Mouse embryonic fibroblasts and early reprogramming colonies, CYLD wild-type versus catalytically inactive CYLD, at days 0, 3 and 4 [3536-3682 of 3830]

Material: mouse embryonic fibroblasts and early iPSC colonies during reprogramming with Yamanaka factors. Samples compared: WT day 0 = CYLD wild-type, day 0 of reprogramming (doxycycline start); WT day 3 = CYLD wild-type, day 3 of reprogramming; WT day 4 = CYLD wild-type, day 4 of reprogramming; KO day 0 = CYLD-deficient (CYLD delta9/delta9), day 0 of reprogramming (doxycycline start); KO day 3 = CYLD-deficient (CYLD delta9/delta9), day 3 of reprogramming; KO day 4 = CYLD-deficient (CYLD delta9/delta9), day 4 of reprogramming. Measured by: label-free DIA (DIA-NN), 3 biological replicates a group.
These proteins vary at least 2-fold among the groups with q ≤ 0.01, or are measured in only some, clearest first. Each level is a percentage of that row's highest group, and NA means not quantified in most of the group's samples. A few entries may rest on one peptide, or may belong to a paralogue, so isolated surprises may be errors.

- GATA zinc finger domain-containing protein 1 (Gatad1) | WT day 0 = 78, WT day 3 = 47, WT day 4 = 57, KO day 0 = 100, KO day 3 = 94, KO day 4 = 83
- DNA primase small subunit (Prim1) | WT day 0 = 66, WT day 3 = 100, WT day 4 = 72, KO day 0 = 38, KO day 3 = 56, KO day 4 = 59
- Receptor expression-enhancing protein 4 (Reep4) | WT day 0 = 48, WT day 3 = 91, WT day 4 = 94, KO day 0 = 96, KO day 3 = 97, KO day 4 = 100
- Legumain (Lgmn) | WT day 0 = 84, WT day 3 = 41, WT day 4 = 49, KO day 0 = 100, KO day 3 = 74, KO day 4 = 61
- Calsyntenin-3 (Clstn3) | WT day 0 = NA, WT day 3 = 38, WT day 4 = 36, KO day 0 = 65, KO day 3 = 100, KO day 4 = 53
- Nuclear factor of activated T-cells, cytoplasmic 4 (Nfatc4) | WT day 0 = 88, WT day 3 = 68, WT day 4 = 82, KO day 0 = 100, KO day 3 = 55, KO day 4 = 46
- DENN domain-containing protein 2A (Dennd2a) | WT day 0 = NA, WT day 3 = 100, WT day 4 = 68, KO day 0 = 53, KO day 3 = 37, KO day 4 = NA
- Y+L amino acid transporter 2 (Slc7a6) | WT day 0 = 79, WT day 3 = 50, WT day 4 = 46, KO day 0 = 100, KO day 3 = 60, KO day 4 = 69
- Protein FAM234B (Fam234b) | WT day 0 = NA, WT day 3 = 51, WT day 4 = 38, KO day 0 = 100, KO day 3 = 76, KO day 4 = 48
- Palmitoyltransferase ZDHHC3 (Zdhhc3) | WT day 0 = 50, WT day 3 = 46, WT day 4 = 44, KO day 0 = 77, KO day 3 = 82, KO day 4 = 100
- Zinc finger protein 609 (Znf609) | WT day 0 = 49, WT day 3 = 64, WT day 4 = 63, KO day 0 = 56, KO day 3 = 72, KO day 4 = 100
- ERI1 exoribonuclease 3 (Eri3) | WT day 0 = NA, WT day 3 = 100, WT day 4 = 76, KO day 0 = 41, KO day 3 = 69, KO day 4 = 84
- Tyrosine-protein kinase ABL2 (Abl2) | WT day 0 = 95, WT day 3 = 100, WT day 4 = 92, KO day 0 = 66, KO day 3 = 48, KO day 4 = 50
- Ubiquitin-like-conjugating enzyme ATG3 (Atg3) | WT day 0 = NA, WT day 3 = 100, WT day 4 = 81, KO day 0 = NA, KO day 3 = 37, KO day 4 = 70
- Putative E3 ubiquitin-protein ligase UBR7 (Ubr7) | WT day 0 = 100, WT day 3 = 87, WT day 4 = 94, KO day 0 = 44, KO day 3 = 60, KO day 4 = 59
- U2 small nuclear ribonucleoprotein auxiliary factor 35 kDa subunit-related protein 2-like (Zrsr2-ps1) | WT day 0 = 56, WT day 3 = 89, WT day 4 = 100, KO day 0 = 37, KO day 3 = 53, KO day 4 = 72
- Septin-6 (Septin6) | WT day 0 = 66, WT day 3 = 91, WT day 4 = 100, KO day 0 = 69, KO day 3 = 54, KO day 4 = 47
- Zinc finger protein 512B (Zfp512b) | WT day 0 = 70, WT day 3 = 47, WT day 4 = 52, KO day 0 = 100, KO day 3 = 63, KO day 4 = 67
- Mapk-regulated corepressor-interacting protein 1 (Mcrip1) | WT day 0 = 68, WT day 3 = 42, WT day 4 = 36, KO day 0 = 100, KO day 3 = 69, KO day 4 = 77
- Presenilin-associated rhomboid-like protein, mitochondrial (Parl) | WT day 0 = 47, WT day 3 = 68, WT day 4 = 85, KO day 0 = 67, KO day 3 = 100, KO day 4 = 95
- BRO1 domain-containing protein BROX (Brox) | WT day 0 = NA, WT day 3 = 81, WT day 4 = 100, KO day 0 = 41, KO day 3 = 57, KO day 4 = 53
- Fascin (Fscn1) | WT day 0 = 100, WT day 3 = 98, WT day 4 = 89, KO day 0 = 44, KO day 3 = 60, KO day 4 = 50
- Volume-regulated anion channel subunit LRRC8C (Lrrc8c) | WT day 0 = 92, WT day 3 = 47, WT day 4 = 50, KO day 0 = 100, KO day 3 = 59, KO day 4 = 61
- SLIT-ROBO Rho GTPase-activating protein 1 (Srgap1) | WT day 0 = 73, WT day 3 = 83, WT day 4 = 86, KO day 0 = 38, KO day 3 = 100, KO day 4 = 65
- Peroxisome assembly protein 26 (Pex26) | WT day 0 = 85, WT day 3 = 42, WT day 4 = 54, KO day 0 = 100, KO day 3 = 61, KO day 4 = 75
- Probable cysteine--tRNA ligase, mitochondrial (Cars2) | WT day 0 = 51, WT day 3 = 49, WT day 4 = 57, KO day 0 = 51, KO day 3 = 90, KO day 4 = 100
- G patch domain-containing protein 11 (Gpatch11) | WT day 0 = NA, WT day 3 = 100, WT day 4 = 72, KO day 0 = NA, KO day 3 = NA, KO day 4 = 40
- ATP-binding cassette sub-family D member 3 (Abcd3) | WT day 0 = 66, WT day 3 = 49, WT day 4 = 55, KO day 0 = 100, KO day 3 = 59, KO day 4 = 62
- Translocon-associated protein subunit delta (Ssr4) | WT day 0 = 97, WT day 3 = 45, WT day 4 = 62, KO day 0 = 100, KO day 3 = 92, KO day 4 = 70
- Palmitoyltransferase ZDHHC5 (Zdhhc5) | WT day 0 = 65, WT day 3 = 67, WT day 4 = 71, KO day 0 = 100, KO day 3 = 45, KO day 4 = 57
- KAT8 regulatory NSL complex subunit 2 (Kansl2) | WT day 0 = 56, WT day 3 = 78, WT day 4 = 49, KO day 0 = 100, KO day 3 = 38, KO day 4 = 68
- CD302 antigen (Cd302) | WT day 0 = 42, WT day 3 = NA, WT day 4 = 42, KO day 0 = 100, KO day 3 = 67, KO day 4 = 59
- Coiled-coil domain-containing protein 186 (Ccdc186) | WT day 0 = 67, WT day 3 = 88, WT day 4 = 100, KO day 0 = 47, KO day 3 = 48, KO day 4 = 54
- Mitochondrial pyruvate carrier 1 (Mpc1) | WT day 0 = 86, WT day 3 = 39, WT day 4 = 57, KO day 0 = 91, KO day 3 = 81, KO day 4 = 100
- UV excision repair protein RAD23 homolog B (Rad23b) | WT day 0 = 73, WT day 3 = 100, WT day 4 = 89, KO day 0 = 42, KO day 3 = 79, KO day 4 = 84
- Transforming growth factor beta receptor type 3 (Tgfbr3) | WT day 0 = 46, WT day 3 = NA, WT day 4 = NA, KO day 0 = 100, KO day 3 = NA, KO day 4 = NA
- REST corepressor 2 (Rcor2/Rbmx) | WT day 0 = 100, WT day 3 = 39, WT day 4 = 53, KO day 0 = 95, KO day 3 = 68, KO day 4 = 79
- ADP-ribose glycohydrolase OARD1 (Oard1) | WT day 0 = 69, WT day 3 = 100, WT day 4 = 96, KO day 0 = 45, KO day 3 = 60, KO day 4 = 57
- Focadhesin (Focad) | WT day 0 = NA, WT day 3 = 100, WT day 4 = 94, KO day 0 = NA, KO day 3 = 48, KO day 4 = 55
- Phospholipid-transporting ATPase IH (Atp11a/Atp11b) | WT day 0 = 50, WT day 3 = 55, WT day 4 = 73, KO day 0 = 97, KO day 3 = 100, KO day 4 = 95
- Guanine nucleotide-binding protein subunit alpha-14 (Gna14) | WT day 0 = 85, WT day 3 = 72, WT day 4 = 41, KO day 0 = 100, KO day 3 = 82, KO day 4 = 58
- Transforming growth factor-beta receptor-associated protein 1 (Tgfbrap1) | WT day 0 = 100, WT day 3 = 58, WT day 4 = 54, KO day 0 = 41, KO day 3 = 45, KO day 4 = 45
- Guanine nucleotide-binding protein G(I)/G(S)/G(O) subunit gamma-12 (Gng12) | WT day 0 = 63, WT day 3 = 51, WT day 4 = 50, KO day 0 = 96, KO day 3 = 100, KO day 4 = 84
- Prenylcysteine oxidase 1-like (Pcyox1l) | WT day 0 = 90, WT day 3 = 47, WT day 4 = 55, KO day 0 = 84, KO day 3 = 91, KO day 4 = 100
- WD repeat-containing protein 44 (Wdr44) | WT day 0 = 78, WT day 3 = 73, WT day 4 = 100, KO day 0 = 75, KO day 3 = 50, KO day 4 = 39
- E3 ubiquitin-protein ligase COP1 (Cop1) | WT day 0 = 100, WT day 3 = 45, WT day 4 = 54, KO day 0 = 90, KO day 3 = 68, KO day 4 = 82
- PGAP2-interacting protein (Cwh43) | WT day 0 = NA, WT day 3 = 56, WT day 4 = 100, KO day 0 = NA, KO day 3 = 48, KO day 4 = 59
- Ras-related protein Rap-2a (Rap2a) | WT day 0 = 44, WT day 3 = 42, WT day 4 = 47, KO day 0 = 100, KO day 3 = 69, KO day 4 = 70
- Mitotic-spindle organizing protein 2 (Mzt2) | WT day 0 = 79, WT day 3 = 100, WT day 4 = 92, KO day 0 = 47, KO day 3 = 67, KO day 4 = 62
- Glutathione peroxidase 7 (Gpx7) | WT day 0 = 77, WT day 3 = 52, WT day 4 = 42, KO day 0 = 100, KO day 3 = 93, KO day 4 = 75
- Integrator complex subunit 11 (Ints11) | WT day 0 = 100, WT day 3 = 66, WT day 4 = 50, KO day 0 = NA, KO day 3 = 40, KO day 4 = 46
- Glucosaminyl-phosphatidylinositol-acyltransferase PIGW (Pigw) | WT day 0 = 68, WT day 3 = 48, WT day 4 = 47, KO day 0 = 100, KO day 3 = 79, KO day 4 = 84
- RNA polymerase I-specific transcription initiation factor RRN3 (Rrn3) | WT day 0 = 55, WT day 3 = 58, WT day 4 = 59, KO day 0 = 42, KO day 3 = 74, KO day 4 = 100
- Motile sperm domain-containing protein 1 (Mospd1) | WT day 0 = 64, WT day 3 = 47, WT day 4 = 40, KO day 0 = 100, KO day 3 = 51, KO day 4 = 53
- Exostosin-like 3 (Extl3) | WT day 0 = 63, WT day 3 = 52, WT day 4 = 45, KO day 0 = 100, KO day 3 = 66, KO day 4 = 53
- GPN-loop GTPase 3 (Gpn3) | WT day 0 = 54, WT day 3 = 100, WT day 4 = 94, KO day 0 = 41, KO day 3 = 83, KO day 4 = 90
- Heat shock 70 kDa protein 1-like (Hspa1l/Hspa2/Hspa1b/…) | WT day 0 = 38, WT day 3 = 100, WT day 4 = 95, KO day 0 = 54, KO day 3 = 64, KO day 4 = 58
- Transcription termination factor 4, mitochondrial (Mterf4) | WT day 0 = NA, WT day 3 = 60, WT day 4 = 43, KO day 0 = 52, KO day 3 = 84, KO day 4 = 100
- Man(5)GlcNAc(2)-PP-dolichol translocation protein RFT1 (Rft1) | WT day 0 = 93, WT day 3 = 42, WT day 4 = 54, KO day 0 = 100, KO day 3 = 80, KO day 4 = 76
- Tubulin beta-6 chain (Tubb6) | WT day 0 = 100, WT day 3 = 62, WT day 4 = 73, KO day 0 = 48, KO day 3 = 53, KO day 4 = 52
- AF4/FMR2 family member 4 (Aff4/Rbmx) | WT day 0 = 80, WT day 3 = 47, WT day 4 = 60, KO day 0 = 100, KO day 3 = 78, KO day 4 = 96
- Rho GTPase-activating protein 1 (Arhgap1) | WT day 0 = 69, WT day 3 = 100, WT day 4 = 100, KO day 0 = 39, KO day 3 = 68, KO day 4 = 60
- Polypeptide N-acetylgalactosaminyltransferase 10 (Galnt10) | WT day 0 = 93, WT day 3 = 63, WT day 4 = 68, KO day 0 = 100, KO day 3 = 52, KO day 4 = 44
- Calcium uniporter protein, mitochondrial (Mcu) | WT day 0 = 71, WT day 3 = 48, WT day 4 = 67, KO day 0 = 86, KO day 3 = 96, KO day 4 = 100
- RAB6A-GEF complex partner protein 2 (Rgp1) | WT day 0 = 100, WT day 3 = 62, WT day 4 = 51, KO day 0 = 49, KO day 3 = 48, KO day 4 = 39
- Transcription factor COE3 (Ebf3/Ebf1) | WT day 0 = 76, WT day 3 = 100, WT day 4 = 57, KO day 0 = 73, KO day 3 = 40, KO day 4 = 44
- DNA damage-induced apoptosis suppressor protein (Ddias) | WT day 0 = 57, WT day 3 = 43, WT day 4 = 40, KO day 0 = 63, KO day 3 = 100, KO day 4 = 71
- Methyl-CpG-binding domain protein 2 (Mbd2) | WT day 0 = 89, WT day 3 = 52, WT day 4 = 50, KO day 0 = 100, KO day 3 = 81, KO day 4 = 93
- N(6)-adenosine-methyltransferase non-catalytic subunit METTL14 (Mettl14) | WT day 0 = 94, WT day 3 = 91, WT day 4 = 100, KO day 0 = 72, KO day 3 = 43, KO day 4 = 52
- Integrator complex subunit 5 (Ints5) | WT day 0 = 41, WT day 3 = 64, WT day 4 = 51, KO day 0 = 55, KO day 3 = 90, KO day 4 = 100
- Transmembrane protein 168 (Tmem168) | WT day 0 = 86, WT day 3 = 44, WT day 4 = 47, KO day 0 = 88, KO day 3 = 80, KO day 4 = 100
- Mesoderm induction early response protein 1 (Mier1) | WT day 0 = 44, WT day 3 = 68, WT day 4 = 65, KO day 0 = 100, KO day 3 = 92, KO day 4 = 90
- UPF0690 protein C1orf52 homolog (Q9CWU4) | WT day 0 = 80, WT day 3 = 100, WT day 4 = 97, KO day 0 = 54, KO day 3 = 47, KO day 4 = 40
- Mitochondrial import receptor subunit TOM5 homolog (Tomm5) | WT day 0 = NA, WT day 3 = 50, WT day 4 = 46, KO day 0 = 58, KO day 3 = 100, KO day 4 = 92
- Pyruvate dehydrogenase E1 component subunit beta, mitochondrial (Pdhb) | WT day 0 = 50, WT day 3 = 59, WT day 4 = 79, KO day 0 = 71, KO day 3 = 100, KO day 4 = 92
- Large ribosomal subunit protein mL40 (Mrpl40) | WT day 0 = 49, WT day 3 = 50, WT day 4 = 66, KO day 0 = 62, KO day 3 = 100, KO day 4 = 96
- SLAIN motif-containing protein 2 (Slain2) | WT day 0 = 100, WT day 3 = 73, WT day 4 = 76, KO day 0 = 89, KO day 3 = 58, KO day 4 = 49
- Hyaluronan mediated motility receptor (Hmmr) | WT day 0 = 69, WT day 3 = 100, WT day 4 = 58, KO day 0 = 64, KO day 3 = 47, KO day 4 = 68
- Very-long-chain (3R)-3-hydroxyacyl-CoA dehydratase 3 (Hacd3) | WT day 0 = 70, WT day 3 = 47, WT day 4 = 66, KO day 0 = 70, KO day 3 = 96, KO day 4 = 100
- Chromosome transmission fidelity protein 18 homolog (Chtf18) | WT day 0 = 84, WT day 3 = 100, WT day 4 = 80, KO day 0 = 47, KO day 3 = 80, KO day 4 = 87
- F-box and WD-40 domain protein 9 (Fbxw9) | WT day 0 = 39, WT day 3 = 73, WT day 4 = 100, KO day 0 = NA, KO day 3 = 56, KO day 4 = 82
- Palmitoyl-protein thioesterase ABHD10, mitochondrial (Abhd10) | WT day 0 = 47, WT day 3 = 44, WT day 4 = 50, KO day 0 = 43, KO day 3 = 100, KO day 4 = 85
- Cathepsin D (Ctsd) | WT day 0 = 49, WT day 3 = 59, WT day 4 = 67, KO day 0 = 83, KO day 3 = 100, KO day 4 = 86
- TOM1-like protein 1 (Tom1l1) | WT day 0 = 61, WT day 3 = 100, WT day 4 = 97, KO day 0 = NA, KO day 3 = 48, KO day 4 = 45
- Atypical kinase COQ8B, mitochondrial (Coq8b) | WT day 0 = 49, WT day 3 = 41, WT day 4 = 58, KO day 0 = 100, KO day 3 = 85, KO day 4 = 73
- Isobutyryl-CoA dehydrogenase, mitochondrial (Acad8) | WT day 0 = 56, WT day 3 = 49, WT day 4 = 66, KO day 0 = 68, KO day 3 = 100, KO day 4 = 100
- Histone H3-like centromeric protein A (Cenpa) | WT day 0 = 77, WT day 3 = 59, WT day 4 = 45, KO day 0 = 70, KO day 3 = 73, KO day 4 = 100
- Eukaryotic translation initiation factor 4E type 2 (Eif4e2) | WT day 0 = 100, WT day 3 = 64, WT day 4 = 85, KO day 0 = 77, KO day 3 = 44, KO day 4 = 56
- Methyl-CpG-binding domain protein 1 (Mbd1) | WT day 0 = NA, WT day 3 = 44, WT day 4 = 57, KO day 0 = 100, KO day 3 = 82, KO day 4 = 84
- Cytochrome c oxidase subunit 7A2-like, mitochondrial (Cox7a2l) | WT day 0 = 61, WT day 3 = 49, WT day 4 = 54, KO day 0 = 68, KO day 3 = 97, KO day 4 = 100
- Tetratricopeptide repeat protein 39C (Ttc39c) | WT day 0 = NA, WT day 3 = 100, WT day 4 = 88, KO day 0 = NA, KO day 3 = 49, KO day 4 = NA
- Cyclin-dependent kinase 1 (Cdk1) | WT day 0 = 77, WT day 3 = 100, WT day 4 = 69, KO day 0 = 46, KO day 3 = 69, KO day 4 = 76
- Aquaporin-1 (Aqp1) | WT day 0 = 56, WT day 3 = 44, WT day 4 = 40, KO day 0 = 100, KO day 3 = 84, KO day 4 = 46
- Mitochondrial antiviral-signaling protein (Mavs) | WT day 0 = 70, WT day 3 = 43, WT day 4 = 58, KO day 0 = 100, KO day 3 = 66, KO day 4 = 62
- Transmembrane protein 9B (Tmem9b) | WT day 0 = 62, WT day 3 = 47, WT day 4 = 41, KO day 0 = 100, KO day 3 = 77, KO day 4 = 71
- Plakophilin-1 (Pkp1) | WT day 0 = 40, WT day 3 = 63, WT day 4 = 100, KO day 0 = 65, KO day 3 = 49, KO day 4 = 49
- Rab-like protein 2A (Rabl2) | WT day 0 = 44, WT day 3 = 100, WT day 4 = 86, KO day 0 = 50, KO day 3 = 50, KO day 4 = 86
- Protein Daple (Ccdc88c) | WT day 0 = NA, WT day 3 = 88, WT day 4 = 100, KO day 0 = 94, KO day 3 = 53, KO day 4 = 47
- Serine hydrolase BPHL (Bphl) | WT day 0 = 66, WT day 3 = 43, WT day 4 = 54, KO day 0 = 100, KO day 3 = 84, KO day 4 = 67
- LHFPL tetraspan subfamily member 2 protein (Lhfpl2) | WT day 0 = 79, WT day 3 = 70, WT day 4 = 47, KO day 0 = 100, KO day 3 = 82, KO day 4 = 57
- Monocarboxylate transporter 4 (Slc16a3) | WT day 0 = 82, WT day 3 = 43, WT day 4 = 63, KO day 0 = 100, KO day 3 = 65, KO day 4 = 48
- Polypyrimidine tract-binding protein 2 (Ptbp2) | WT day 0 = 100, WT day 3 = 74, WT day 4 = 81, KO day 0 = 99, KO day 3 = 59, KO day 4 = 50
- [Pyruvate dehydrogenase (acetyl-transferring)] kinase isozyme 1, mitochondrial (Pdk1/Pdk3) | WT day 0 = 43, WT day 3 = 44, WT day 4 = 50, KO day 0 = 96, KO day 3 = 100, KO day 4 = 70
- Mitotic deacetylase-associated SANT domain protein (Mideas) | WT day 0 = 100, WT day 3 = 53, WT day 4 = 50, KO day 0 = 93, KO day 3 = 59, KO day 4 = 66
- Guanine nucleotide-exchange factor SEC12 (Preb) | WT day 0 = 63, WT day 3 = 49, WT day 4 = 51, KO day 0 = 100, KO day 3 = 73, KO day 4 = 71
- Patatin-like phospholipase domain-containing protein 7 (Pnpla7/Pnpla6) | WT day 0 = NA, WT day 3 = 50, WT day 4 = 43, KO day 0 = 100, KO day 3 = 99, KO day 4 = 78
- HCLS1-binding protein 3 (Hs1bp3) | WT day 0 = 100, WT day 3 = 70, WT day 4 = 81, KO day 0 = 47, KO day 3 = 67, KO day 4 = 62
- Prefoldin subunit 2 (Pfdn2) | WT day 0 = 48, WT day 3 = 100, WT day 4 = 74, KO day 0 = 39, KO day 3 = 66, KO day 4 = 52
- Formin-binding protein 1 (Fnbp1) | WT day 0 = 83, WT day 3 = 93, WT day 4 = 100, KO day 0 = 83, KO day 3 = 50, KO day 4 = 49
- Transmembrane protein 214 (Tmem214) | WT day 0 = 87, WT day 3 = 46, WT day 4 = 57, KO day 0 = 100, KO day 3 = 74, KO day 4 = 70
- FYVE, RhoGEF and PH domain-containing protein 3 (Fgd3) | WT day 0 = 100, WT day 3 = 49, WT day 4 = 42, KO day 0 = 58, KO day 3 = 50, KO day 4 = 55
- Low molecular weight phosphotyrosine protein phosphatase (Acp1) | WT day 0 = 68, WT day 3 = 94, WT day 4 = 100, KO day 0 = 43, KO day 3 = 54, KO day 4 = 60
- Genetic suppressor element 1 (Gse1) | WT day 0 = 40, WT day 3 = 100, WT day 4 = 83, KO day 0 = 67, KO day 3 = 94, KO day 4 = 97
- Argininosuccinate synthase (Ass1) | WT day 0 = 66, WT day 3 = 46, WT day 4 = 55, KO day 0 = 55, KO day 3 = 100, KO day 4 = 77
- Sorting nexin-16 (Snx16) | WT day 0 = 53, WT day 3 = 78, WT day 4 = 100, KO day 0 = 44, KO day 3 = 67, KO day 4 = 72
- Transcription factor E2F6 (E2f6) | WT day 0 = NA, WT day 3 = 47, WT day 4 = NA, KO day 0 = NA, KO day 3 = 60, KO day 4 = 100
- E3 ubiquitin-protein ligase RNF169 (Rnf169) | WT day 0 = 61, WT day 3 = 77, WT day 4 = 45, KO day 0 = 86, KO day 3 = 74, KO day 4 = 100
- Protein lifeguard 3 (Tmbim1) | WT day 0 = 74, WT day 3 = 41, WT day 4 = 76, KO day 0 = 100, KO day 3 = 70, KO day 4 = 73
- Mitotic spindle assembly checkpoint protein MAD2A (Mad2l1) | WT day 0 = 45, WT day 3 = 100, WT day 4 = 73, KO day 0 = 46, KO day 3 = 69, KO day 4 = 74
- DNA primase large subunit (Prim2) | WT day 0 = 70, WT day 3 = 100, WT day 4 = 88, KO day 0 = 49, KO day 3 = 56, KO day 4 = 68
- Protein transport protein Sec61 subunit beta (Sec61b) | WT day 0 = 100, WT day 3 = 44, WT day 4 = 55, KO day 0 = 96, KO day 3 = 77, KO day 4 = 74
- Homeobox protein Hox-C8 (Hoxc8/Hoxb8) | WT day 0 = 100, WT day 3 = NA, WT day 4 = NA, KO day 0 = 42, KO day 3 = NA, KO day 4 = NA
- Phospholipase DDHD1 (Ddhd1) | WT day 0 = NA, WT day 3 = 100, WT day 4 = 67, KO day 0 = NA, KO day 3 = 40, KO day 4 = 58
- Rhophilin-2 (Rhpn2) | WT day 0 = 40, WT day 3 = 91, WT day 4 = 100, KO day 0 = 63, KO day 3 = 63, KO day 4 = 76
- Kinetochore-associated protein DSN1 homolog (Dsn1) | WT day 0 = 100, WT day 3 = 70, WT day 4 = 54, KO day 0 = 72, KO day 3 = 49, KO day 4 = 42
- Phosphatidylserine lipase ABHD16A (Abhd16a) | WT day 0 = 58, WT day 3 = 49, WT day 4 = 53, KO day 0 = 100, KO day 3 = 73, KO day 4 = 62
- Chromodomain-helicase-DNA-binding protein 2 (Chd2) | WT day 0 = 60, WT day 3 = 58, WT day 4 = 48, KO day 0 = 100, KO day 3 = 59, KO day 4 = 61
- Translation initiation factor IF-2, mitochondrial (Mtif2) | WT day 0 = 91, WT day 3 = 44, WT day 4 = 62, KO day 0 = 100, KO day 3 = 100, KO day 4 = 98
- Sodium-coupled neutral amino acid symporter 2 (Slc38a2) | WT day 0 = 53, WT day 3 = 49, WT day 4 = 42, KO day 0 = 100, KO day 3 = 72, KO day 4 = 61
- Neuralized-like protein 4 (Neurl4) | WT day 0 = NA, WT day 3 = 88, WT day 4 = 100, KO day 0 = 47, KO day 3 = 66, KO day 4 = 64
- Protein sel-1 homolog 1 (Sel1l) | WT day 0 = 87, WT day 3 = 43, WT day 4 = 54, KO day 0 = 100, KO day 3 = 84, KO day 4 = 75
- Vesicle transport protein SFT2C (Sft2d3) | WT day 0 = 80, WT day 3 = 45, WT day 4 = 47, KO day 0 = 100, KO day 3 = 46, KO day 4 = 42
- Protein FAM50B (Fam50b/Fam50a) | WT day 0 = 72, WT day 3 = 75, WT day 4 = 100, KO day 0 = 69, KO day 3 = 50, KO day 4 = 47
- DNA mismatch repair protein Mlh1 (Mlh1) | WT day 0 = 45, WT day 3 = 100, WT day 4 = 93, KO day 0 = 70, KO day 3 = 71, KO day 4 = 71
- Histone H2B type 1-F/J/L (H2bc7/H2bc14/H2bc3/…) | WT day 0 = 94, WT day 3 = 50, WT day 4 = 57, KO day 0 = 96, KO day 3 = 76, KO day 4 = 100
- Transcription regulator protein BACH1 (Bach1) | WT day 0 = 65, WT day 3 = 99, WT day 4 = 100, KO day 0 = 55, KO day 3 = 42, KO day 4 = NA
- Granule-associated Rac and RHOG effector 1 (Garre1) | WT day 0 = 49, WT day 3 = 100, WT day 4 = 92, KO day 0 = 42, KO day 3 = 77, KO day 4 = 70
- EPM2A-interacting protein 1 (Epm2aip1) | WT day 0 = 75, WT day 3 = 57, WT day 4 = 100, KO day 0 = 77, KO day 3 = 59, KO day 4 = 47
- Bifunctional peptidase and (3S)-lysyl hydroxylase Jmjd7 (Jmjd7) | WT day 0 = 44, WT day 3 = 100, WT day 4 = 90, KO day 0 = NA, KO day 3 = 76, KO day 4 = 91
- Phosphatidylinositol 4-phosphate 5-kinase type-1 gamma (Pip5k1c) | WT day 0 = 88, WT day 3 = 94, WT day 4 = 76, KO day 0 = 50, KO day 3 = 100, KO day 4 = 90
- Cysteine and glycine-rich protein 2 (Csrp2) | WT day 0 = 83, WT day 3 = 85, WT day 4 = 86, KO day 0 = 100, KO day 3 = 69, KO day 4 = 45
- Prickle-like protein 2 (Prickle2) | WT day 0 = 72, WT day 3 = 100, WT day 4 = 78, KO day 0 = 43, KO day 3 = 86, KO day 4 = 66
- Transmembrane protein 11, mitochondrial (Tmem11) | WT day 0 = 45, WT day 3 = 59, WT day 4 = 54, KO day 0 = 66, KO day 3 = 100, KO day 4 = 85
- TOM1-like protein 2 (Tom1l2) | WT day 0 = 100, WT day 3 = 84, WT day 4 = 79, KO day 0 = NA, KO day 3 = 49, KO day 4 = 41
- Protein Smaug homolog 2 (Samd4b) | WT day 0 = 70, WT day 3 = 100, WT day 4 = 92, KO day 0 = 55, KO day 3 = 49, KO day 4 = 55
- Protein SAAL1 (Saal1) | WT day 0 = 61, WT day 3 = 100, WT day 4 = 95, KO day 0 = 79, KO day 3 = 47, KO day 4 = 55
- Transport and Golgi organization protein 6 homolog (Tango6) | WT day 0 = 45, WT day 3 = 100, WT day 4 = 79, KO day 0 = NA, KO day 3 = 60, KO day 4 = 58